== Protein levels in Candida glabrata ATCC 90030 and clinical isolate 2586 treated with alkylamidobetaine C9, β-escin or both (rows 1–224 of 896) ==

Planktonic cells of the Candida glabrata reference strain ATCC 90030 and of a multidrug-resistant clinical isolate, 2586, were held in PBS and then exposed for 6 h to the amphiphilic surfactant alkylamidobetaine C9 (1 µM), to the saponin β-escin at half its MIC90 for each strain, or to both together; controls were left in PBS. Both compounds had earlier been shown to interfere with C. glabrata biofilms. Multidrug resistance in C. glabrata commonly stems from gain-of-function mutations in the transcription factor PDR1, which drives efflux pumps such as CDR1.

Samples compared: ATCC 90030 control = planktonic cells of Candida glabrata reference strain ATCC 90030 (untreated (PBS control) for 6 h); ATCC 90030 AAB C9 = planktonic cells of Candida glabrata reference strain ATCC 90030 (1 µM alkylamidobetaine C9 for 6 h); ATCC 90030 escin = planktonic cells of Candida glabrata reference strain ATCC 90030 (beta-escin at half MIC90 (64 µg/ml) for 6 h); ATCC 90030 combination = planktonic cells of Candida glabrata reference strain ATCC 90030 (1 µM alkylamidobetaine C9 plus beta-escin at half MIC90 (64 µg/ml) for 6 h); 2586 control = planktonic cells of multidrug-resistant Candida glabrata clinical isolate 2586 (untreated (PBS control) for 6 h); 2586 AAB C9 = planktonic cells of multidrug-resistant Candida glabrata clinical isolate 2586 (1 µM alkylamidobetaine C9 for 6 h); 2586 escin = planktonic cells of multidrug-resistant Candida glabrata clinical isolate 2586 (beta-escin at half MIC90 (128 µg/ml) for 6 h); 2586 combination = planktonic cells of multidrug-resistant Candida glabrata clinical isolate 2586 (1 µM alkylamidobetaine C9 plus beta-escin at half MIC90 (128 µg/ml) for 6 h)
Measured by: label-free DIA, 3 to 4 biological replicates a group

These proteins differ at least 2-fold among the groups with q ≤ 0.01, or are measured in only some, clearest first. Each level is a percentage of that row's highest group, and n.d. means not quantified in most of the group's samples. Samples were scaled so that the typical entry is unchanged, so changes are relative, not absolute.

symbol,description,ATCC 90030 control,ATCC 90030 AAB C9,ATCC 90030 escin,ATCC 90030 combination,2586 control,2586 AAB C9,2586 escin,2586 combination
CAGL0F03267g,VASt domain-containing protein,3,4,4,4,100,77,95,80
CAGL0L00157g,Uncharacterized protein,<1,n.d.,n.d.,n.d.,99,82,100,81
SKN7,Transcription factor,82,100,87,95,6,5,6,5
YIM1,Protein YIM1,10,11,10,11,81,100,88,96
PUP1,PDR1 up-regulated protein 1,9,6,10,9,78,70,80,100
CAGL0H00418g,Methyltransferase domain-containing protein,9,10,12,10,100,96,80,94
CDR1,Pleiotropic ABC efflux transporter of multiple drugs CDR1,5,4,7,4,42,43,100,48
ADH6,alcohol dehydrogenase (NADP(+)),85,93,100,84,9,11,10,9
CAGL0E03476g,Cell division control protein 25,100,90,93,87,19,10,16,14
THI4,Thiamine thiazole synthase,68,69,100,65,5,5,n.d.,8
CAGL0L03916g,C2H2-type domain-containing protein,7,7,8,9,88,100,95,96
TSA1,thioredoxin-dependent peroxiredoxin,80,100,93,87,15,17,13,14
GPD1,Glyceraldehyde-3-phosphate dehydrogenase 1,10,11,12,10,70,100,70,83
CAGL0G05764g,Uncharacterized protein,77,67,100,81,9,11,10,8
CAGL0I04818g,Chitin synthase,99,89,100,60,n.d.,12,15,8
CAGL0H00825g,Schlafen group 3-like DNA/RNA helicase domain-containing protein,85,96,95,100,20,20,24,25
CAGL0L07920g,Thiaminase-2/PQQC domain-containing protein,68,57,100,58,11,16,14,14
CAGL0G04763g,RGS domain-containing protein,10,11,11,18,96,62,100,62
CCC2,P-type Cu(+) transporter,94,61,100,61,17,13,17,11
MSS11,Transcription activator MSS11,81,91,82,100,18,17,17,21
CAGL0L04686g,AB hydrolase-1 domain-containing protein,19,15,12,19,94,99,100,99
CAGL0L10538g,2-dehydropantoate 2-reductase,91,91,100,85,25,25,25,22
CAGL0E00495g,Uncharacterized protein,86,100,97,90,22,12,15,16
CAGL0L08712g,YPL014W,65,83,100,68,24,31,10,16
AWP2,Adhesin AWP2,8,10,11,14,91,100,87,70
CAGL0J03256g,protein-tyrosine-phosphatase,13,15,23,14,58,53,100,71
CAGL0E05456g,SWIRM domain-containing protein,4,5,n.d.,10,95,69,100,70
CAGL0H07755g,Uncharacterized protein,86,80,100,86,21,24,12,19
CAGL0K04873g,Morphogenetic regulator of filamentous growth protein 1,93,90,96,100,33,15,25,20
CAGL0G05632g,MARVEL domain-containing protein,100,43,62,57,11,8,10,8
CAGL0G06050g,Uncharacterized protein,70,68,100,79,13,6,n.d.,10
CAGL0L00539g,Uncharacterized protein,73,77,100,96,22,16,22,20
CAGL0F07491g,EF-hand domain-containing protein,79,99,100,71,10,28,8,7
ACE2,Cell wall transcription factor ACE2,78,89,70,100,18,13,21,16
CAGL0G08228g,Cytidine deaminase,71,72,100,79,14,18,15,14
CAGL0I00770g,Uncharacterized protein,81,94,100,85,17,22,14,16
CAGL0K02519g,Uncharacterized protein,27,34,24,32,100,93,100,94
TPO1_1,Multidrug transporter TPO1_1,100,36,64,81,n.d.,10,12,6
CAGL0I09174g,BOD1/SHG1 domain-containing protein,83,86,100,79,13,21,14,15
CAGL0L00583g,C2H2-type domain-containing protein,18,21,17,28,100,84,93,87
SWI5,C2H2-type domain-containing protein,69,94,65,100,13,18,19,18
CAGL0B03817g,MEMO1 family protein,27,33,27,31,77,100,81,96
MNP1,"54S ribosomal protein L12, mitochondrial",77,80,100,63,12,22,12,9
CAGL0M12727g,Mitochondrial acidic protein MAM33,85,76,93,100,22,23,17,19
CAGL0K03421g,"phosphoglucomutase (alpha-D-glucose-1,6-bisphosphate-dependent)",29,30,27,30,79,90,76,100
CAGL0K12958g,Enoyl reductase (ER) domain-containing protein,32,35,27,36,74,87,73,100
CAGL0B04851g,DH domain-containing protein,83,90,88,100,24,23,25,22
CAGL0H02541g,Uncharacterized protein,18,19,9,11,54,67,85,100
CAGL0M04697g,Rhodanese domain-containing protein,84,76,89,100,10,18,10,10
CPR5,Peptidyl-prolyl cis-trans isomerase,78,93,95,100,50,41,13,19
BUD4,Bud site selection protein 4,81,85,94,100,18,22,21,18
CAGL0M02453g,Proteasome chaperone 4,71,60,100,48,12,23,14,13
DAD2,DASH complex subunit DAD2,78,78,100,62,12,19,12,11
SIT1,Siderophore iron transporter ARN1,100,51,94,89,20,12,20,12
CAGL0H00891g,Calponin-homology (CH) domain-containing protein,83,100,61,87,29,28,25,29
FKS1,"1,3-beta-glucan synthase",100,55,93,61,11,12,30,14
CAGL0F05115g,Cell membrane protein,71,54,100,71,40,18,28,14
CAGL0D01452g,Calmodulin,70,100,97,75,16,36,11,11
CAGL0H02585g,Glutamate decarboxylase,28,29,22,31,76,98,78,100
CAGL0E05324g,DNA polymerase gamma,19,19,36,n.d.,85,92,87,100
CAGL0M12595g,Actin-related protein 2/3 complex subunit 5,60,100,98,78,33,50,18,17
TIM13,Mitochondrial import inner membrane translocase subunit TIM13,82,80,100,74,12,14,13,9
EAF6,Chromatin modification-related protein EAF6,77,70,100,97,16,20,15,14
SPC24,Probable kinetochore protein SPC24,87,78,100,80,26,31,24,22
CAGL0J00693g,Myosin-1,77,86,80,100,28,20,26,22
CAGL0M01694g,Uncharacterized protein,81,85,100,71,36,36,38,34
CAGL0C00341g,Replication factor A protein 3,67,75,100,47,19,32,21,15
CAGL0I10791g,ornithine carbamoyltransferase,20,24,21,23,74,59,100,69
CAGL0H04301g,Peptidyl-prolyl cis-trans isomerase,87,81,93,100,27,33,18,24
CAGL0H08261g,UspA domain-containing protein,39,40,33,38,93,83,98,100
CAGL0J04048g,Iron-sulfur cluster assembly protein,72,100,76,74,33,14,14,7
CAGL0F07953g,Uncharacterized protein,84,90,100,92,32,50,11,32
CAGL0A01221g,Aquaporin-1,100,25,80,33,18,7,17,7
CAGL0J06666g,Uncharacterized protein,93,76,100,92,25,25,23,24
CAGL0L08294g,Dystroglycan-type cadherin-like domain-containing protein,71,67,100,70,16,21,20,15
CAGL0G02387g,LIM zinc-binding domain-containing protein,75,81,90,100,20,22,24,17
CAGL0E01045g,SH3 domain-containing protein,78,77,100,92,18,24,18,18
CAGL0J05434g,Tropomyosin-1,79,69,100,82,21,29,22,22
PIF1,ATP-dependent DNA helicase PIF1,72,73,100,52,30,25,31,23
NBP35,Cytosolic Fe-S cluster assembly factor NBP35,66,67,85,100,27,27,24,21
AQY1,Aquaporin-1,9,7,8,6,50,46,100,51
CAGL0H08063g,"2,4-dienoyl-CoA reductase [(3E)-enoyl-CoA-producing]",30,26,30,33,76,100,93,95
CAGL0K07337g,30 kDa heat shock protein,100,36,69,89,21,10,18,16
CDC123,Cell division cycle protein 123,88,97,97,100,43,39,38,40
PRO1,Aspartate/glutamate/uridylate kinase domain-containing protein,65,91,100,79,33,23,36,25
CAGL0D02018g,DASH complex subunit HSK3,70,66,100,49,18,28,12,6
CAGL0K09592g,Mitochondrial import receptor subunit TOM22,76,94,100,89,31,34,24,30
CAGL0H06831g,Nitroreductase domain-containing protein,79,100,65,75,32,26,25,28
TIM8,Mitochondrial import inner membrane translocase subunit TIM8,75,77,100,69,15,23,15,13
CAGL0M12925g,2-deoxyglucose-6-phosphate phosphatase 2,88,99,98,100,41,34,24,33
CAGL0F06693g,Mitochondrial import inner membrane translocase subunit,76,74,100,70,14,17,14,11
PDC5,Pyruvate decarboxylase,37,36,45,32,76,78,84,100
CAGL0K02101g,Negative regulator of sporulation PMD1,98,99,100,89,48,38,48,39
CAGL0I02992g,Activator of Hsp90 ATPase AHSA1-like N-terminal domain-containing protein,81,83,100,94,38,34,24,26
CSM3,Chromosome segregation in meiosis protein 3,83,72,100,70,23,31,27,21
CAGL0L06424g,Covalently bound cell wall protein 22,51,56,100,50,25,11,23,13
CAGL0I00616g,Translocation protein SEC72,71,85,100,59,29,35,28,24
CAGL0I08085g,"Succinate dehydrogenase assembly factor 2, mitochondrial",97,100,92,100,38,38,43,46
CAGL0F01815g,Pirin,29,30,27,26,93,100,96,88
CAGL0E01067g,Assembly chaperone of RPL4,66,68,63,100,31,27,26,27
CAGL0F04323g,DNA polymerase alpha subunit B,86,91,73,100,36,33,40,40
CAGL0L10252g,Anaphase spindle elongation protein,78,94,44,100,35,18,23,27
ATF2,Alcohol acetyltransferase,n.d.,11,13,n.d.,100,66,74,60
CAGL0F05071g,Enoyl-CoA hydratase/isomerase domain-containing protein,37,43,33,42,84,81,88,100
ASF1,Histone chaperone ASF1,84,82,100,98,33,32,29,29
CAGL0I07969g,"ATP synthase subunit K, mitochondrial",92,74,100,60,20,32,22,15
CAGL0C03553g,COX3 mRNA-specific translational activator PET494,100,62,96,59,26,19,45,36
CAGL0E01155g,Uncharacterized protein,49,59,100,46,14,39,7,7
HFD1,Aldehyde dehydrogenase,31,27,23,28,100,84,92,100
CAGL0F08723g,ethanolamine-phosphate cytidylyltransferase,100,80,90,87,46,22,39,31
CAGL0F04125g,YBL029W,77,100,85,88,31,39,25,36
OYE2,NADH:flavin oxidoreductase/NADH oxidase N-terminal domain-containing protein,64,65,100,59,23,28,24,19
CAGL0G01716g,Protein kinase domain-containing protein,40,31,27,44,96,89,100,100
CAGL0M06149g,GYF domain-containing protein,77,79,100,79,n.d.,46,32,22
CAGL0E04576g,DBF4-type domain-containing protein,87,75,100,80,n.d.,27,40,23
CAGL0K00869g,Multivesicular body sorting factor 12 domain-containing protein,84,100,99,87,22,34,12,15
CAGL0H06732g,DUF1748-domain-containing protein,90,72,100,76,24,24,26,20
GLT1,Glutamate synthase,49,49,52,42,87,87,100,99
ROA1,ABC transporter domain-containing protein,88,66,100,70,34,18,26,24
MP65,Family 17 glucosidase SCW4,78,69,100,78,29,21,24,17
PSF1,DNA replication complex GINS protein PSF1,84,95,100,82,26,32,26,27
TIM9,Mitochondrial import inner membrane translocase subunit TIM9,70,59,100,54,15,28,15,12
CAGL0G06666g,DNA polymerase,97,91,85,100,45,37,49,45
CAGL0G09933g,Sm protein F,88,81,100,89,28,33,26,27
IRC6,Increased recombination centers protein 6,85,86,76,100,32,24,36,38
CAGL0K07111g,DASH complex subunit DAD3,81,77,100,85,19,28,23,18
CAGL0C02849g,Tubulin-specific chaperone A,79,99,100,84,27,39,21,24
CAGL0C01133g,Hyphally-regulated cell wall protein N-terminal domain-containing protein,77,89,100,46,n.d.,16,23,n.d.
CAGL0E06182g,Kinetochore-associated protein NSL1,80,83,94,100,32,40,27,28
CAGL0L03872g,DNA-directed RNA polymerase RBP11-like dimerisation domain-containing protein,65,61,100,46,19,29,18,21
CAGL0C04191g,Succinate-semialdehyde dehydrogenase,43,45,44,45,86,99,85,100
CAGL0L07766g,Ammonia transport outward protein 2,100,40,89,68,20,19,27,15
CAGL0E04356g,Superoxide dismutase,27,44,32,36,62,100,59,79
SPT4,Transcription elongation factor SPT4,67,75,100,52,40,46,14,17
TFB5,General transcription and DNA repair factor IIH subunit TFB5,82,68,100,66,26,36,19,18
CAGL0I03014g,Uncharacterized protein,80,88,100,90,26,44,23,26
RHR2,glycerol-1-phosphatase,24,17,32,34,100,53,54,34
CAGL0L04488g,Transcriptional protein SWT1,87,100,90,87,28,28,28,26
PDH1,Pleiotropic ABC efflux transporter of multiple drugs PDH1,34,25,35,27,99,83,100,78
CAGL0F00209g,Major facilitator superfamily (MFS) profile domain-containing protein,100,33,76,89,14,10,47,13
CAGL0A03498g,DNA mismatch repair protein S5 domain-containing protein,100,83,100,73,26,21,22,27
DOG2,2-deoxyglucose-6-phosphate phosphatase 2,86,97,100,88,33,43,30,32
CAGL0L11132g,Damage-regulated import facilitator 1,78,76,100,66,16,30,17,16
CAGL0E05192g,NADP-dependent oxidoreductase domain-containing protein,18,23,17,16,36,100,54,72
CAGL0K07117g,K Homology domain-containing protein,77,78,100,75,30,23,34,28
FPS2,Glycerol uptake/efflux facilitator protein,100,70,84,98,n.d.,17,27,n.d.
CAGL0I07887g,Uncharacterized protein,92,94,100,98,41,34,38,43
FCY1,Cytosine deaminase,68,68,100,57,26,32,24,21
SIR4,Sir4 SID domain-containing protein,86,84,100,90,32,34,37,33
CAGL0I05434g,Transcription initiation factor IIA subunit 2,72,75,100,65,20,42,21,21
GIN3,Meiotic sister chromatid recombination protein 1,37,45,41,33,64,100,76,90
MGM101,Mitochondrial genome maintenance protein MGM101,42,53,41,50,92,97,93,100
CAGL0L10934g,tRNA dimethylallyltransferase,35,38,35,39,88,98,99,100
CAGL0L10142g,Sphingoid long-chain base transporter RSB1,100,52,97,58,13,18,26,12
CAGL0D04026g,4-aminobutyrate aminotransferase,42,47,38,44,84,93,83,100
CAGL0H10076g,Protein MRH1,100,49,79,73,22,20,22,13
SRB6,Mediator of RNA polymerase II transcription subunit 22,84,93,100,65,27,33,32,23
CAGL0L00385g,Prefoldin subunit 5,86,88,100,91,30,38,21,23
EFM4,Protein-lysine N-methyltransferase EFM4,83,93,100,96,22,53,27,35
CAGL0G08668g,Uncharacterized protein,83,75,100,100,19,20,19,17
CAGL0K09394g,GTP-binding protein YPT31/YPT8,78,69,100,67,29,33,29,24
CAGL0F05885g,Cytokinesis protein 2,83,100,76,90,30,34,29,31
CAGL0F04631g,Yippee domain-containing protein,24,29,26,27,96,67,99,100
CAGL0I02684g,Endonuclease/exonuclease/phosphatase domain-containing protein,100,96,100,85,49,40,54,52
CAGL0F08591g,Uncharacterized protein,90,100,94,94,20,39,27,38
CAGL0M03135g,Arrestin C-terminal-like domain-containing protein,85,83,100,90,39,35,39,35
CAGL0L02211g,Protein MEH1,71,67,100,48,21,32,25,17
CAGL0L09108g,2-methylcitrate dehydratase,37,42,29,40,72,92,71,100
CAGL0G01474g,Protein BOP3,76,100,87,76,32,29,33,32
FES1,Hsp70 nucleotide exchange factor FES1,79,93,87,100,18,61,16,29
CAGL0J05500g,DNA mismatch repair protein PMS1,n.d.,n.d.,19,39,81,78,82,100
CAGL0C04587g,AB hydrolase-1 domain-containing protein,41,46,41,46,95,93,85,100
YPS11,Peptidase A1 domain-containing protein,25,35,37,21,91,100,65,78
CAGL0F04873g,GH16 domain-containing protein,75,84,100,96,48,34,45,36
CAGL0B02755g,Uncharacterized protein,59,63,100,87,24,28,21,19
CAGL0J03432g,non-specific serine/threonine protein kinase,48,47,39,59,100,89,97,98
SAR1,Small COPII coat GTPase SAR1,91,89,100,65,37,35,27,23
CSN9,COP9 signalosome complex subunit 9,73,73,100,47,35,12,n.d.,n.d.
CAGL0B03531g,Uncharacterized protein,41,49,37,51,81,100,81,88
CAGL0L09273g,Isocitrate lyase,40,43,34,44,86,85,80,100
SUS1,Transcription and mRNA export factor SUS1,75,80,100,57,17,23,24,19
CAGL0M07271g,"Monothiol glutaredoxin-5, mitochondrial",66,83,100,57,22,35,21,18
YFH1,ferroxidase,68,68,100,44,23,34,21,18
CAGL0G04961g,Glutaredoxin domain-containing protein,74,84,100,66,32,52,18,26
CAGL0K07766g,DNA repair protein RAD16,39,26,24,37,98,68,88,100
MCR1,NADH-cytochrome b5 reductase 2,29,48,35,40,100,84,63,85
KXD1,Biogenesis of lysosome-related organelles complex 1 subunit KXD1,75,75,100,87,25,35,25,25
CAGL0M00572g,Protein-lysine N-methyltransferase EFM3,90,100,91,98,44,41,39,38
CAGL0E02255g,Uncharacterized protein,72,63,100,79,23,31,27,24
ROX1,HMG box domain-containing protein,14,15,19,19,100,22,60,31
CAGL0C02453g,GTP-binding protein YPT31/YPT8,88,79,100,59,38,49,37,33
CAGL0D00176g,Glutamate dehydrogenase,77,92,100,75,43,36,42,37
RGI1,Respiratory growth induced protein 1,35,38,31,27,47,90,80,100
HAT2,Histone acetyltransferase type B subunit 2,81,84,100,77,41,42,35,36
CAGL0B03663g,Citrate synthase,82,100,83,81,29,45,31,37
CAGL0G03751g,Uncharacterized protein,81,80,100,90,40,40,37,35
ADI1,Acireductone dioxygenase,74,83,100,83,39,46,34,42
CAGL0K04719g,Glycine zipper 2TM domain-containing protein,77,100,84,74,31,38,35,36
CAGL0D03938g,Protein transport protein SEC23,32,35,31,35,79,84,74,100
CAGL0L01309g,UV excision repair protein RAD23,86,77,100,85,26,34,27,26
CAGL0E02915g,Family 17 glucosidase SCW11,75,65,87,100,19,18,17,21
CAGL0B04213g,Regulator of the glycerol channel 1,91,91,85,100,49,43,45,40
CPA1,Carbamoyl phosphate synthase arginine-specific small chain,n.d.,15,n.d.,21,60,52,100,54
CAGL0J04400g,Transcription factor CBF/NF-Y/archaeal histone domain-containing protein,68,63,100,63,28,40,23,22
CAGL0K04939g,Calcineurin-like phosphoesterase domain-containing protein,39,42,35,43,78,100,80,86
CAGL0K04125g,ACB domain-containing protein,94,96,100,84,23,27,20,22
CAGL0L03828g,Cytochrome b5 heme-binding domain-containing protein,76,81,100,49,26,35,28,28
CAGL0D04708g,Copper transport protein,100,48,91,94,21,31,35,24
CAGL0B00286g,L-serine dehydratase,20,16,21,n.d.,37,36,100,49
CAGL0E05962g,Selenoprotein O,43,41,37,47,95,88,88,100
CAGL0L02981g,Uncharacterized protein,69,72,95,100,31,32,20,25
TRX2,Thioredoxin,85,79,100,79,24,38,19,22
ADK2,"GTP:AMP phosphotransferase, mitochondrial",84,100,90,63,n.d.,24,31,33
ATP16,"ATP synthase subunit delta, mitochondrial",71,88,100,65,32,46,23,25
CAGL0K07007g,"RNA-binding protein RMD9-like, mitochondrial",41,31,37,39,100,75,100,93
CAGL0D02150g,Small nuclear ribonucleoprotein G,66,69,100,48,24,42,21,19
CAGL0J09284g,Uncharacterized protein,31,34,25,35,93,100,73,99
CAGL0A02882g,YCII-related domain-containing protein,71,76,100,59,43,47,29,29
MED11,Mediator of RNA polymerase II transcription subunit 11,75,76,100,57,20,28,27,19
CAGL0G05247g,Ubiquitin carboxyl-terminal hydrolase,39,38,44,48,97,88,100,95
RPS21,Small ribosomal subunit protein eS21,77,71,100,89,25,35,23,24
CAGL0H08415g,DNA-directed RNA polymerase subunit,74,78,100,66,17,37,18,18
CAGL0J08613g,Calcium channel YVC1,29,20,25,34,100,82,87,71
CAGL0I04048g,"Fructose-1,6-bisphosphatase",41,46,43,36,71,100,83,85

The sharpest contrasts follow the strain, not the treatment. The PDR1-regulated efflux pump CDR1 and the PDR1 targets PUP1 and YIM1 are several-fold higher in isolate 2586 under every condition, as expected for a drug-resistant isolate, and the adhesin AWP2 is also higher there. The stress regulator SKN7, the peroxiredoxin TSA1 and ADH6 are instead much higher in ATCC 90030, so within-strain treatment effects are modest beside these baseline differences.